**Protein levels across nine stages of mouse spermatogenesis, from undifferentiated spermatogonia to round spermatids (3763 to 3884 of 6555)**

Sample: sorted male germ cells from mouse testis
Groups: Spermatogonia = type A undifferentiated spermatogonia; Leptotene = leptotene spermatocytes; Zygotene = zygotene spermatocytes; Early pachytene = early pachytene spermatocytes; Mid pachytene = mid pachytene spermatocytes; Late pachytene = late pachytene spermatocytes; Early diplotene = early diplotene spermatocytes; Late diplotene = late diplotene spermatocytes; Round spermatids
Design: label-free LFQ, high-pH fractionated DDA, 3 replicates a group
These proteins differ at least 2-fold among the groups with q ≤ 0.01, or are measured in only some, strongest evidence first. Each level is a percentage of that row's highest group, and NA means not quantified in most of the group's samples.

Gene name,Spermatogonia,Leptotene,Zygotene,Early pachytene,Mid pachytene,Late pachytene,Early diplotene,Late diplotene,Round spermatids
Borcs7,31,34,54,75,86,93,100,81,66
Romo1,27,22,38,41,76,100,72,59,48
Sec62,40,14,45,30,77,54,100,37,69
Fkbp6,66,81,54,64,100,73,51,39,41
Pmpcb,39,45,49,78,97,100,96,91,88
Adar,100,22,16,6,17,5,25,21,23
Nanp,92,100,22,23,NA,NA,NA,14,16
Gtf2h4,40,39,52,68,91,100,86,97,83
Akap9,49,100,97,88,51,38,32,29,27
Gstm6,100,29,32,27,10,7,16,11,26
Pik3r3,100,23,20,20,55,76,74,63,54
Rbck1,45,100,43,44,21,17,12,22,28
Plekha8,33,39,70,62,89,100,98,79,62
Vps50,58,100,93,66,64,56,37,35,43
Lyrm4,32,40,59,87,52,95,100,79,82
Bckdhb,100,55,52,61,24,6,20,21,21
Xrn2,100,54,38,54,54,52,50,41,47
Slc25a19,NA,24,63,50,34,66,73,88,100
Arfgef1,100,61,84,70,46,35,30,29,44
Scrn1,100,13,13,14,11,NA,10,NA,19
Tlk2,37,55,42,71,100,85,96,89,81
Uchl5,37,78,51,45,66,89,90,100,86
Sav1,29,NA,36,58,77,93,94,100,62
Cend1,100,28,31,31,NA,NA,NA,NA,9
Foxm1,98,100,42,54,15,NA,NA,53,26
Mmtag2,43,28,25,38,56,100,NA,86,92
Smad2,89,100,73,65,38,35,39,23,24
Med28,29,77,42,48,76,100,90,58,73
Herc2,41,88,94,100,62,52,49,50,64
Crtc2,44,100,68,47,17,13,17,12,16
Gdi2,100,76,76,60,55,47,41,40,50
Gmppb,58,58,36,40,71,82,100,87,96
Rfc3,100,86,97,71,48,42,38,36,47
Jcad,17,11,12,16,66,100,45,25,44
Fkbp5,100,75,70,54,51,44,38,30,36
Dnase1,NA,87,100,73,40,19,19,26,NA
Fancd2,100,73,93,74,60,57,61,39,35
Adat1,45,23,NA,34,80,100,92,85,71
Dhfr,78,100,80,55,65,38,36,31,38
Mif,100,38,36,21,19,12,5,5,49
Cand2,84,100,76,64,67,55,48,36,46
Ckap2l,27,83,100,42,54,78,59,100,37
Spag9,37,45,69,81,76,67,50,53,100
Srp54,57,100,69,58,53,41,37,50,53
Atp13a3,11,47,100,71,39,20,NA,29,25
Pds5a,74,100,97,76,59,53,42,43,51
Cdc42se2,84,53,100,59,20,16,NA,NA,11
Pank4,36,58,43,53,90,100,82,70,78
Msantd2,100,57,41,34,25,22,21,14,18
Mapk15,61,56,34,NA,20,54,72,100,28
Trp53i11,67,100,53,23,NA,28,49,42,96
ODAD3,NA,NA,7,6,14,29,50,100,97
Hnrnpk,36,43,37,39,79,79,82,100,98
Myh10,45,44,42,43,59,68,77,81,100
Rab3ip,79,29,28,30,51,76,77,77,100
Cbx3,16,100,74,76,18,31,34,35,41
Trim24,42,37,37,41,38,54,81,89,100
Cars2,87,81,96,100,38,26,23,25,35
Cdk8,100,97,80,56,37,32,38,58,93
Ndufs6,90,34,82,78,72,98,97,100,93
Dhx30,43,52,42,48,70,86,97,100,74
Man1b1,34,73,100,83,42,42,47,63,50
Vbp1,73,100,79,69,41,44,33,31,39
Clta,18,94,38,32,20,17,24,36,100
Ptrh2,100,48,52,43,28,36,34,41,48
Ubr5,65,41,42,64,85,83,79,71,100
Arid4b,51,100,83,73,78,63,48,37,31
Pde1a,NA,NA,NA,NA,NA,9,9,12,100
Cast,63,41,27,28,46,54,39,31,100
Ap1s3,15,87,100,59,21,19,18,NA,21
Luc7l2,38,65,52,58,75,100,70,54,75
Atad5,100,77,24,23,16,18,15,19,13
Dipk2a,100,11,24,3,10,NA,NA,13,NA
Atf2,33,100,91,55,22,7,15,30,44
Ska3,98,100,62,43,54,54,20,56,27
Chek2,100,37,12,12,NA,NA,NA,NA,NA
Slc35a3,15,33,49,46,22,23,20,34,100
Ncor1,30,88,41,35,55,82,70,76,100
Ncbp1,54,39,45,48,71,79,95,88,100
Mmaa,82,88,100,90,51,49,39,39,29
Nhlrc2,81,100,54,55,59,48,47,32,49
Ttc7a,11,55,100,77,21,NA,NA,NA,NA
Mtmr1,9,33,100,85,21,4,NA,NA,14
Tnpo2,44,35,32,35,71,64,78,100,72
Kif5b,51,100,99,89,74,51,46,42,45
Plpp3,100,7,NA,NA,NA,NA,NA,NA,NA
Ddi2,100,51,33,35,41,38,43,38,45
Afdn,84,95,94,93,100,84,56,42,55
Ndufb1,39,27,67,100,82,96,85,89,73
Fem1aa/Fem1al,12,NA,NA,10,25,41,23,25,100
Cluh,100,58,37,51,77,60,46,36,61
Abtb2,41,24,100,32,6,NA,37,32,11
Osbp,55,100,94,74,64,52,36,49,46
Ppp3cb,53,100,48,31,13,NA,13,NA,NA
Dip2a,25,100,100,57,50,35,42,23,21
Rbm17,36,62,59,62,70,95,100,87,83
Inca1,100,33,24,28,NA,22,21,22,31
Dph1,28,37,17,23,82,86,100,76,59
Ptbp1,90,100,60,42,44,28,31,45,39
Nusap1,30,34,50,58,57,61,60,100,33
Lemd3,46,60,100,81,70,74,77,69,41
Rps21,100,31,57,39,34,49,60,65,47
Zwilch,36,43,53,48,100,96,81,69,59
Abcb6,100,35,46,52,88,86,82,77,71
Ccdc12,68,71,30,41,55,88,100,97,82
Mysm1,27,100,74,51,49,61,53,18,18
Samd4b,31,90,70,66,100,97,91,67,69
Napa,37,54,47,52,62,78,82,96,100
Acp6,100,51,55,48,36,38,37,39,33
Cyc1,34,100,94,85,61,78,70,54,69
Akr1b1,68,53,40,50,89,87,90,83,100
Gdpd1,38,85,100,66,35,30,37,43,56
Ndufa9,67,38,62,100,94,63,79,98,98
Ralb,48,71,100,85,26,59,32,23,15
Ca2,32,30,21,15,13,5,9,NA,100
Trmt112,69,59,19,20,100,36,50,17,42
Nsd3,45,81,100,57,20,22,50,26,16
Hist2h2aa1/H2ac20,13,52,40,36,36,40,93,100,97
Slc25a17,25,32,98,100,78,34,42,85,75
Ralgapb,36,58,100,80,67,52,45,37,49
Med6,28,33,36,35,70,100,45,39,39
Ubqln1,87,36,51,58,100,71,91,88,100